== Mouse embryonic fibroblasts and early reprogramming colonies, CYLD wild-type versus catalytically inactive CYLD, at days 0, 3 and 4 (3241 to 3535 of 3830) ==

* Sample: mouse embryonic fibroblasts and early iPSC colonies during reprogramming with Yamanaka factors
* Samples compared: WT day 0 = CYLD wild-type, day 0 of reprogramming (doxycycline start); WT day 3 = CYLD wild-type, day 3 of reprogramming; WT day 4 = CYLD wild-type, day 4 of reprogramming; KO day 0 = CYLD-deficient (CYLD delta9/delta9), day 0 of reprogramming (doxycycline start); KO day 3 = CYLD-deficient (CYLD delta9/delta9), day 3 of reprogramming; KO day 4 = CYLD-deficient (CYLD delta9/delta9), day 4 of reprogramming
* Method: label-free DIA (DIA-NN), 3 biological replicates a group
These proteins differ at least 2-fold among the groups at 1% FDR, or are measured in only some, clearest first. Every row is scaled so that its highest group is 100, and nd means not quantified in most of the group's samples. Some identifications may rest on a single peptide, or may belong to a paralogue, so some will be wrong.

gene name	protein	WT day 0	WT day 3	WT day 4	KO day 0	KO day 3	KO day 4
Ptgr3	Prostaglandin reductase-3	50	76	82	100	98	92
Scamp2	Secretory carrier-associated membrane protein 2	53	45	62	100	70	70
Erf	ETS domain-containing transcription factor ERF	100	74	48	nd	33	39
Stim1	Stromal interaction molecule 1	72	49	41	100	53	66
Efnb1	Ephrin-B1	66	42	44	100	58	53
LRWD1	Leucine-rich repeat and WD repeat-containing protein 1	57	65	42	56	95	100
Ywhaq	14-3-3 protein theta	35	100	80	40	43	39
Dnajc16	DnaJ homolog subfamily C member 16	82	37	59	100	64	67
Uri1	Unconventional prefoldin RPB5 interactor	82	87	100	36	58	52
Cep55	Centrosomal protein of 55 kDa	90	100	76	39	67	77
Gatd1	Glutamine amidotransferase-like class 1 domain-containing protein 1	100	91	93	58	52	46
Vkorc1	Vitamin K epoxide reductase complex subunit 1	68	48	51	97	100	93
Ppp6r1	Serine/threonine-protein phosphatase 6 regulatory subunit 1	59	100	91	46	46	52
Ssh1	Protein phosphatase Slingshot homolog 1	69	39	35	100	38	39
Atp5mc2	ATP synthase F(0) complex subunit C2, mitochondrial	32	56	55	77	100	80
Usf2	Upstream stimulatory factor 2	50	70	53	87	89	100
Nuf2	Kinetochore protein Nuf2	100	95	65	41	42	52
Cycs	Cytochrome c, somatic	61	52	44	100	65	62
Dpp8	Dipeptidyl peptidase 8	72	100	89	44	51	50
Tasor	Protein TASOR	80	44	55	100	66	74
Tprg1l	Tumor protein p63-regulated gene 1-like protein	47	61	85	70	100	92
Tmem126a	Transmembrane protein 126A	63	44	52	85	100	86
Trip10	Cdc42-interacting protein 4	58	100	81	38	51	49
Ei24	Etoposide-induced protein 2.4	73	37	45	81	100	96
Ascc2	Activating signal cointegrator 1 complex subunit 2	100	73	84	65	47	55
Ercc4	DNA repair endonuclease XPF	50	94	100	45	62	64
H3-5/H3c1/H3c2/…	Histone H3.3C	42	45	42	65	59	100
Aldh6a1	Methylmalonate-semialdehyde/malonate-semialdehyde dehydrogenase [acylating], mitochondrial	45	59	59	81	100	99
Plekho1	Pleckstrin homology domain-containing family O member 1	82	100	94	41	42	42
Dtx3l	E3 ubiquitin-protein ligase DTX3L	nd	nd	nd	76	100	35
Sc5d	Lathosterol oxidase	76	38	33	100	67	57
Arid4a	AT-rich interactive domain-containing protein 4A	40	51	46	57	75	100
Pdcd4	Programmed cell death protein 4	42	77	100	nd	88	75
Trio	Triple functional domain protein	100	71	83	57	58	49
Tsen34	tRNA-splicing endonuclease subunit Sen34	98	98	100	54	49	64
Gpat4	Glycerol-3-phosphate acyltransferase 4	58	43	43	100	58	61
Arsa	Arylsulfatase A	86	40	49	100	97	66
Hsf1	Heat shock factor protein 1	100	77	74	nd	53	49
Tada1	Transcriptional adapter 1	54	100	87	39	75	83
Kctd12	BTB/POZ domain-containing protein KCTD12	100	63	55	44	43	44
Dock5	Dedicator of cytokinesis protein 5	68	77	100	49	57	58
Sgf29	SAGA-associated factor 29	100	99	89	84	40	78
Ldah	Lipid droplet-associated hydrolase	50	51	65	90	96	100
Mfsd10	Major facilitator superfamily domain-containing protein 10	46	56	52	100	93	84
Atp5pf	ATP synthase peripheral stalk subunit F6, mitochondrial	61	54	39	66	100	96
Elovl1	Very long chain fatty acid elongase 1	75	82	85	100	43	45
Kmt2e/Map3k12	Inactive histone-lysine N-methyltransferase 2E	48	61	41	67	72	100
Orc1	Origin recognition complex subunit 1	54	56	44	53	80	100
Pde4d	3',5'-cyclic-AMP phosphodiesterase 4D	nd	100	91	nd	46	33
Polr1h	DNA-directed RNA polymerase I subunit RPA12	36	73	54	44	97	100
Zfp64	Zinc finger protein 64	nd	69	48	nd	92	100
Med15	Mediator of RNA polymerase II transcription subunit 15	100	39	nd	50	82	100
Sntb2	Beta-2-syntrophin	100	34	34	72	69	67
Sav1	Protein salvador homolog 1	nd	100	76	32	82	77
Gltp	Glycolipid transfer protein	nd	94	100	nd	52	36
B3glct	Beta-1,3-glucosyltransferase	85	52	58	100	52	40
Cyp2s1	Cytochrome P450 2S1	nd	81	100	nd	42	45
Atg9a	Autophagy-related protein 9A	100	42	60	87	36	48
Rhof	Rho-related GTP-binding protein RhoF	nd	87	100	nd	48	47
Nbea	Neurobeachin	99	84	100	38	40	50
Itgb5	Integrin beta-5	61	43	43	100	72	53
Traf7	E3 ubiquitin-protein ligase TRAF7	100	47	75	49	40	43
Sun1	SUN domain-containing protein 1	50	53	55	64	92	100
Rbm38	RNA-binding protein 38	41	77	97	nd	96	100
Rab33b	Ras-related protein Rab-33B	79	50	45	100	69	69
Abt1	Activator of basal transcription 1	50	57	59	48	91	100
Tstd3	Thiosulfate sulfurtransferase/rhodanese-like domain-containing protein 3	38	39	74	92	100	94
Angel2	Protein angel homolog 2	41	67	88	99	100	69
Bmp2k	BMP-2-inducible protein kinase	72	55	48	100	72	71
Surf6	Surfeit locus protein 6	50	67	69	67	90	100
Smad3	Mothers against decapentaplegic homolog 3	100	71	68	86	61	49
Dad1	Dolichyl-diphosphooligosaccharide--protein glycosyltransferase subunit DAD1	99	42	55	100	80	91
Ndufaf8	NADH dehydrogenase [ubiquinone] 1 alpha subcomplex assembly factor 8	44	70	56	87	100	96
Ptges3	Prostaglandin E synthase 3	63	100	99	47	75	75
Tet2	Methylcytosine dioxygenase TET2	nd	76	100	nd	49	52
Ppl	Periplakin	97	41	53	100	64	37
Pomt1	Protein O-mannosyl-transferase 1	98	41	42	100	65	78
Micu2	Calcium uptake protein 2, mitochondrial	50	55	58	80	96	100
Hells	Lymphocyte-specific helicase	63	72	70	48	83	100
Grb14	Growth factor receptor-bound protein 14	100	63	72	50	48	52
Ndufaf3	NADH dehydrogenase [ubiquinone] 1 alpha subcomplex assembly factor 3	47	67	81	58	88	100
Emc4	ER membrane protein complex subunit 4	64	45	53	100	78	80
Suds3	Sin3 histone deacetylase corepressor complex component SDS3	53	44	49	77	80	100
Fam104a	Family with sequence similarity 104, member A	100	72	72	79	36	44
Lrrc57	Leucine-rich repeat-containing protein 57	31	100	79	61	53	42
Fbxo4	F-box only protein 4	51	78	100	nd	38	nd
Hspa4l/Hspa4/Hsph1	Heat shock 70 kDa protein 4L	46	100	75	42	58	52
Timm17b	Mitochondrial import inner membrane translocase subunit Tim17-B	56	51	48	100	80	75
Pi4kb	Phosphatidylinositol 4-kinase beta	94	100	99	47	67	65
Inpp5f	Phosphatidylinositide phosphatase SAC2	47	100	99	44	67	69
Prdx6	Peroxiredoxin-6	61	98	100	37	52	56
Tpd52l2	Tumor protein D54	55	95	100	47	75	66
Tmem119	Transmembrane protein 119	100	nd	nd	94	49	36
Pcyt1a	Choline-phosphate cytidylyltransferase A	59	76	100	44	65	58
Nt5c3a	Cytosolic 5'-nucleotidase 3A	44	74	100	72	62	63
Prpf19	Pre-mRNA-processing factor 19	50	73	62	97	96	100
Rpl29	Large ribosomal subunit protein eL29	84	100	84	59	55	48
Stx6	Syntaxin-6	61	39	43	100	67	48
Kdm6b	Lysine-specific demethylase 6B	76	77	100	75	85	45
Cpsf4	Cleavage and polyadenylation specificity factor subunit 4	100	46	52	94	65	73
Spast	Spastin	68	97	100	46	58	59
Kif13b	Kinesin family member 13B	71	80	100	47	51	46
Traf3ip2	E3 ubiquitin ligase TRAF3IP2	40	91	100	43	49	56
Znhit2	Zinc finger HIT domain-containing protein 2	nd	100	80	nd	44	nd
Irak1	Interleukin-1 receptor-associated kinase 1	41	74	100	nd	nd	nd
H1-3	Histone H1.3	55	47	41	100	73	85
Rnf31	E3 ubiquitin-protein ligase RNF31	100	77	81	62	41	56
Mms19	MMS19 nucleotide excision repair protein homolog	76	100	96	48	76	75
Kat2a	Histone acetyltransferase KAT2A	45	62	56	75	80	100
Brd8	Bromodomain-containing protein 8	50	66	56	74	79	100
Spint2	Kunitz-type protease inhibitor 2	nd	68	100	nd	37	63
Nars2	Asparaginyl-tRNA synthetase	48	51	66	59	96	100
Med30	Mediator of RNA polymerase II transcription subunit 30	nd	38	nd	nd	100	71
Znf629/Ikzf5/Bcl11b	Zinc finger protein 629	nd	49	35	99	75	100
Plpp2	Phospholipid phosphatase 2	37	38	71	50	74	100
Yipf6	Protein YIPF6	60	35	38	100	57	43
Kif3b	Kinesin-like protein KIF3B	70	94	100	49	69	88
Pi4k2a	Phosphatidylinositol 4-kinase type 2-alpha	60	45	63	100	76	75
Hadhb	Trifunctional enzyme subunit beta, mitochondrial	60	48	56	100	84	79
Smim26	Gene model 561, (NCBI)	47	59	84	60	100	99
Rap1a/Rap1b	Ras-related protein Rap-1A	42	65	56	100	84	89
Plcd3	1-phosphatidylinositol 4,5-bisphosphate phosphodiesterase delta-3	46	86	99	87	84	100
Dyrk1a	Dual specificity tyrosine-phosphorylation-regulated kinase 1A	100	98	89	47	56	65
Ephx1	Epoxide hydrolase 1	72	39	59	100	95	79
Cisd2	CDGSH iron-sulfur domain-containing protein 2	47	58	37	84	100	84
QNG1	Queuosine 5'-phosphate N-glycosylase/hydrolase	40	95	100	47	64	57
Arl6ip5	PRA1 family protein 3	69	47	39	100	86	78
Pacs2	Phosphofurin acidic cluster sorting protein 2	71	100	95	38	39	nd
Cyb561d2	Transmembrane reductase CYB561D2	47	64	37	100	81	92
Hspbap1	HSPB1-associated protein 1	51	100	98	49	55	47
Poglut1	Protein O-glucosyltransferase 1	71	47	58	100	83	71
Ttc5	Tetratricopeptide repeat protein 5	55	99	100	41	64	59
Chkb	Choline/ethanolamine kinase	62	97	100	42	53	84
Cibar1	CBY1-interacting BAR domain-containing protein 1	100	52	41	94	nd	nd
Ndst1	Bifunctional heparan sulfate N-deacetylase/N-sulfotransferase 1	100	54	61	64	54	37
Kcmf1	E3 ubiquitin-protein ligase KCMF1	70	87	100	44	63	56
Armc10	Armadillo repeat-containing protein 10	39	80	58	86	89	100
Smg5	Nonsense-mediated mRNA decay factor SMG5	100	85	98	70	56	41
Znf592	Zinc finger protein 592	84	53	50	100	63	70
Arl6ip4	ADP-ribosylation factor-like protein 6-interacting protein 4	96	93	100	98	63	49
Entpd6	Ectonucleoside triphosphate diphosphohydrolase 6	46	67	50	67	84	100
Tbca	Tubulin-specific chaperone A	58	100	87	34	37	33
Septin11/Septin6	Septin-11	100	79	89	71	59	47
Mif4gd	MIF4G domain-containing protein	nd	100	87	nd	37	36
Chsy1	Chondroitin sulfate synthase 1	61	52	50	86	100	84
Phf23	PHD finger protein 23	76	100	72	61	49	45
Pros1	Vitamin K-dependent protein S	78	40	45	64	100	96
Mafg/Mafk	Transcription factor MafG	77	45	60	88	81	100
Mrpl10	Large ribosomal subunit protein uL10m	69	60	72	47	91	100
Eif2ak4	eIF-2-alpha kinase GCN2	72	100	94	44	94	90
Rgn	Regucalcin	43	nd	41	69	98	100
Ywhae	14-3-3 protein epsilon	57	95	100	51	51	42
Zmiz1	Zinc finger MIZ domain-containing protein 1	100	88	93	67	56	47
Bola1	BolA-like protein 1	39	100	73	40	86	93
Custos	Protein CUSTOS	37	89	100	57	63	69
Tomm20	Mitochondrial import receptor subunit TOM20 homolog	95	37	54	82	86	100
Rps28	Small ribosomal subunit protein eS28	100	94	92	72	47	49
Lrrc8d	Volume-regulated anion channel subunit LRRC8D	77	46	62	100	66	71
Cdk5rap2	CDK5 regulatory subunit-associated protein 2	34	100	79	66	59	56
Wipi1	WD repeat domain phosphoinositide-interacting protein 1	100	54	92	77	75	39
Scrn3	Secernin-3	nd	100	74	nd	42	nd
Snap29	Synaptosomal-associated protein 29	76	86	100	37	51	41
Sigmar1	Sigma non-opioid intracellular receptor 1	nd	47	35	80	90	100
Hsdl2	Hydroxysteroid dehydrogenase-like protein 2	47	39	49	100	88	77
RO60	RNA-binding protein Ro60	86	96	100	46	49	59
Rps19	Small ribosomal subunit protein eS19	65	100	85	56	56	49
Arl3	ADP-ribosylation factor-like protein 3	66	93	100	41	71	69
Adat1	tRNA-specific adenosine deaminase 1	78	100	96	35	52	55
Fkbp8	Peptidyl-prolyl cis-trans isomerase FKBP8	69	54	50	100	81	77
Fam177a1	Protein FAM177A1	70	40	36	100	73	50
Prkrip1	PRKR-interacting protein 1	100	92	91	61	44	53
Fam193b	Protein FAM193B	nd	100	87	nd	41	46
Sord	Sorbitol dehydrogenase	100	70	63	49	44	50
Stxbp3	Syntaxin-binding protein 3	49	52	60	100	78	69
Uap1l1	UDP-N-acetylhexosamine pyrophosphorylase-like protein 1	100	88	97	44	84	61
Pdzd8	PDZ domain-containing protein 8	84	49	47	100	68	68
Tbc1d24	TBC1 domain family member 24	81	77	100	94	48	44
Bccip	BRCA2 and CDKN1A-interacting protein	35	98	100	38	60	62
Znf655	Zinc finger protein 655	46	59	53	58	91	100
Efhd2	EF-hand domain-containing protein D2	69	91	100	43	51	46
Csk	Tyrosine-protein kinase CSK	54	95	100	42	85	78
Adcy6	Adenylate cyclase type 6	69	85	100	46	52	59
Polr1d	DNA-directed RNA polymerases I and III subunit RPAC2	47	78	71	48	67	100
Ppp3ca	Protein phosphatase 3 catalytic subunit alpha	52	90	100	51	61	48
S1pr3	Sphingosine 1-phosphate receptor 3	nd	nd	nd	100	62	41
Tspoap1	Peripheral-type benzodiazepine receptor-associated protein 1	94	90	nd	100	53	48
Cit	Citron Rho-interacting kinase	100	67	50	56	55	56
Dgcr8	Microprocessor complex subunit DGCR8	68	50	57	100	72	69
Pip4k2c	Phosphatidylinositol 5-phosphate 4-kinase type-2 gamma	55	90	100	45	78	80
Gatm	Glycine amidinotransferase, mitochondrial	40	72	90	41	74	100
Helz	Probable helicase with zinc finger domain	44	83	100	61	53	59
Mex3d	RNA-binding protein MEX3D	100	98	90	46	54	78
Mcur1	Mitochondrial calcium uniporter regulator 1	40	55	60	51	92	100
Tomm22	Mitochondrial import receptor subunit TOM22 homolog	73	57	48	39	100	78
Tnmd	Tenomodulin	82	nd	nd	100	34	35
Atpaf2	ATP synthase mitochondrial F1 complex assembly factor 2	64	75	70	38	70	100
Fastkd5	FAST kinase domain-containing protein 5, mitochondrial	55	51	66	49	93	100
Lsm4	U6 snRNA-associated Sm-like protein LSm4	40	100	76	80	88	85
Tbcel	Tubulin-specific chaperone cofactor E-like protein	49	84	100	nd	48	37
Rab3d/Rab8a/Rab8b/…	Ras-related protein Rab-3D	59	48	65	89	100	92
Ube2h	Ubiquitin-conjugating enzyme E2 H	88	90	100	78	64	45
Rapgef6	Rap guanine nucleotide exchange factor (GEF) 6	78	93	82	100	35	47
Lnpk	Endoplasmic reticulum junction formation protein lunapark	100	49	46	91	55	54
Uqcrh	Cytochrome b-c1 complex subunit 6, mitochondrial	66	48	46	81	100	79
Lsm7	U6 snRNA-associated Sm-like protein LSm7	42	100	81	44	77	73
Lztfl1	Leucine zipper transcription factor-like protein 1	100	38	44	nd	nd	nd
Celf1/Celf2	CUGBP Elav-like family member 1	100	44	49	54	45	59
Pja1/Pja2	E3 ubiquitin-protein ligase Praja-1	75	100	82	49	62	49
Tpmt	Thiopurine S-methyltransferase	nd	87	100	nd	45	46
Cdc20	Cell division cycle protein 20 homolog	65	100	67	39	66	96
Ube2s	Ubiquitin-conjugating enzyme E2 S	76	100	60	39	36	53
Adissp	Adipose-secreted signaling protein	45	98	100	nd	44	53
Calcoco1	Calcium-binding and coiled-coil domain-containing protein 1	100	54	54	42	40	39
Smap2	Stromal membrane-associated protein 2	96	97	100	44	62	64
Tgs1	Trimethylguanosine synthase	35	100	97	68	50	62
Hibadh	3-hydroxyisobutyrate dehydrogenase, mitochondrial	71	54	47	89	100	86
Atf1	Cyclic AMP-dependent transcription factor ATF-1	100	66	37	64	39	42
Arid3a	AT-rich interactive domain-containing protein 3A	nd	60	100	nd	47	49
Gpsm1/Gpsm2	G-protein-signaling modulator 1	100	79	61	nd	39	41
Ece1	Endothelin-converting enzyme 1	55	49	57	70	100	91
Psmb8	Proteasome subunit beta type-8	35	100	73	52	65	41
Cpne8	Copine-8	39	62	66	70	92	100
Aph1a	Gamma-secretase subunit APH-1A	83	54	40	100	71	73
Trappc10	Trafficking protein particle complex subunit 10	48	100	81	37	72	63
Mob4	MOB-like protein phocein	100	54	66	75	59	46
Ciapin1	Anamorsin	80	100	81	35	68	65
Atp6v0d1	V-type proton ATPase subunit d 1	81	49	65	99	100	95
Sh2d3c	SH2 domain-containing protein 3C	nd	60	100	nd	45	69
Derl1	Derlin-1	98	37	40	100	61	54
Sfpq/Nono	Splicing factor, proline- and glutamine-rich	39	65	58	91	100	100
Cox11	Cytochrome c oxidase assembly protein COX11, mitochondrial	45	58	61	47	86	100
Smarcal1	SWI/SNF-related matrix-associated actin-dependent regulator of chromatin subfamily A-like protein 1	77	98	100	nd	41	85
Cluap1	Clusterin-associated protein 1	66	95	100	38	50	59
Ncaph	Condensin complex subunit 2	63	100	81	44	60	65
Hexa	Beta-hexosaminidase subunit alpha	100	45	58	75	71	63
Atxn10	Ataxin-10	62	86	100	45	77	77
Brsk1	Serine/threonine-protein kinase BRSK1	36	87	70	56	100	nd
Tbce	Tubulin-specific chaperone E	91	92	100	50	50	55
Oxa1l	Mitochondrial inner membrane protein OXA1L	56	49	46	74	100	90
Rnf113a2	Ring finger protein 113A2	63	74	75	100	47	57
Mfsd1	Lysosomal dipeptide transporter MFSD1	77	48	67	93	100	92
Mrps2	Small ribosomal subunit protein uS2m	63	46	58	62	85	100
Bnip1	Vesicle transport protein SEC20	72	51	48	100	70	73
Znf431	Zinc finger protein 431	nd	67	52	36	72	100
B4galt7	Beta-1,4-galactosyltransferase 7	100	nd	40	96	36	nd
Sap30l	Histone deacetylase complex subunit SAP30L	39	58	61	100	81	87
Dync1i2	Cytoplasmic dynein 1 intermediate chain 2	75	77	100	77	58	49
Dph6	Diphthine--ammonia ligase	62	85	100	41	52	71
Snx5	Sorting nexin-5	46	100	76	46	58	50
Hsd17b8	(3R)-3-hydroxyacyl-CoA dehydrogenase	56	47	63	86	94	100
Spcs3	Signal peptidase complex subunit 3	53	51	50	100	87	77
Rapgef1	Rap guanine nucleotide exchange factor (GEF) 1	76	80	100	47	56	60
Thumpd3	tRNA (guanine(6)-N(2))-methyltransferase THUMP3	89	100	87	42	52	67
Igf2	Insulin-like growth factor 2	43	59	54	100	73	76
Vamp8	Vesicle-associated membrane protein 8	45	51	58	100	68	72
Lrrc8a	Volume-regulated anion channel subunit LRRC8A	44	56	43	100	86	75
Fzr1	Fizzy-related protein homolog	44	52	59	nd	80	100
Zfyve27	Protrudin	94	41	45	100	62	61
Dennd5a	DENN domain-containing protein 5A	91	100	100	42	82	84
Fut11	GDP-fucose protein O-fucosyltransferase 4	94	48	50	100	55	56
Pcbp1/Pcbp2	Poly(rC)-binding protein 1	50	97	100	54	79	69
Rp2	Protein XRP2	64	49	54	100	85	77
Q9D2X8	Uncharacterized protein C8orf76 homolog	nd	100	75	nd	35	nd
Cercam	Inactive glycosyltransferase 25 family member 3	72	43	55	100	57	44
Alas1	5-aminolevulinate synthase, non-specific, mitochondrial	100	36	48	95	58	78
Os9	Protein OS-9	68	44	60	100	70	80
Slc31a1	High affinity copper uptake protein 1	58	48	46	100	84	83
Slc25a3	Solute carrier family 25 member 3	63	49	57	78	100	87
Srsf6	Serine/arginine-rich splicing factor 6	46	96	75	100	82	94
Apaf1	Apoptotic protease-activating factor 1	93	91	100	47	73	75
Alg5	Dolichyl-phosphate beta-glucosyltransferase	47	48	46	93	100	83
Ggta1	N-acetyllactosaminide alpha-1,3-galactosyltransferase	87	50	41	100	81	79
Sqstm1	Sequestosome-1	100	56	53	97	48	53
Mettl17	Ribosome assembly protein METTL17, mitochondrial	nd	81	46	43	57	100
Brap	BRCA1-associated protein	73	84	100	48	64	65
Atf3	Cyclic AMP-dependent transcription factor ATF-3	nd	nd	nd	nd	39	100
Pbx3/Pbx2/Pbx1	Pre-B-cell leukemia transcription factor 3	67	40	44	100	74	82
Mrpl28	Large ribosomal subunit protein bL28m	45	71	59	49	87	100
Nid2	Nidogen-2	59	46	36	53	83	100
Ndufs6	NADH dehydrogenase [ubiquinone] iron-sulfur protein 6, mitochondrial	40	56	49	88	100	81
Ralb	Ras-related protein Ral-B	74	47	60	100	71	71
Sco1	Protein SCO1 homolog, mitochondrial	61	76	89	48	100	85
Pomk	Protein O-mannose kinase	56	48	53	84	95	100
Ddhd2	Triacylglycerol hydrolase DDHD2	59	89	100	43	44	52
Plcb2	1-phosphatidylinositol 4,5-bisphosphate phosphodiesterase beta-2	38	51	60	54	75	100
Parg	Poly(ADP-ribose) glycohydrolase	100	85	94	65	49	54
Gba1	Lysosomal acid glucosylceramidase	100	48	58	84	70	64
Trub1	Pseudouridylate synthase TRUB1	49	97	100	nd	51	65
Sub1	Activated RNA polymerase II transcriptional coactivator p15	42	86	100	59	64	73
Nol12	Nucleolar protein 12	52	65	65	50	71	100
Psen2	Presenilin-2	51	42	57	100	80	71
Gtpbp10	GTP-binding protein 10	45	68	59	65	85	100
Cmc2	COX assembly mitochondrial protein 2 homolog	55	43	44	100	90	74
Vps26c	Vacuolar protein sorting-associated protein 26C	65	97	100	43	71	67
Camk2d/Camk2g	Calcium/calmodulin-dependent protein kinase type II subunit delta	100	50	81	89	93	69